## Liver central-carbon and nucleotide metabolites in non-diabetic and streptozotocin-diabetic mice after a high-protein or control liquid meal

Male C57BL/6J mice were made diabetic with streptozotocin, a toxin that destroys pancreatic insulin-producing beta cells, or were injected with saline. They were fasted for 16 hours and then given either a control liquid diet or an isocaloric high-protein liquid diet, and livers were taken 2 hours later. Anionic liver metabolites, including glycolytic intermediates, organic acids, nucleotides and cofactors, were measured by capillary electrophoresis time-of-flight mass spectrometry.

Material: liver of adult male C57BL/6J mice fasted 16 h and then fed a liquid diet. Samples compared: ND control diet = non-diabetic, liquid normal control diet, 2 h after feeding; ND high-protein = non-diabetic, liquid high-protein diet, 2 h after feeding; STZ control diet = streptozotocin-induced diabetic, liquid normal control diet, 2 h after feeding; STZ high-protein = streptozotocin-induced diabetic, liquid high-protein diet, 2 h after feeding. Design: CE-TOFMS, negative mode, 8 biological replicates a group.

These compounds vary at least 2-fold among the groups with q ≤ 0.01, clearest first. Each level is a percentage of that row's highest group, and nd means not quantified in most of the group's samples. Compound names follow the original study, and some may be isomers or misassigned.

name	ND control diet	ND high-protein	STZ control diet	STZ high-protein
Succinic acid	100	72	29	46
Acetyl-CoA	55	100	31	20
NAD+	100	71	36	40
2-Hydroxybutyric acid	75	35	48	100
ATP	66	100	41	51
Dihydroxyacetone phosphate	33	71	100	82
Fructose 1,6-bisphosphate	33	58	85	100
Glucose 1-phosphate	47	63	77	100
NADP+	100	96	46	72

Early glycolytic intermediates such as glucose 1-phosphate and fructose 1,6-bisphosphate are highest in the diabetic livers, which fits the loss of insulin action on hepatic glucose handling. 2-Hydroxybutyric acid, a by-product of threonine and methionine catabolism and a known marker of insulin resistance, peaks in diabetic mice given the high-protein diet. Succinic acid and NAD+ are highest in non-diabetic mice on the control diet.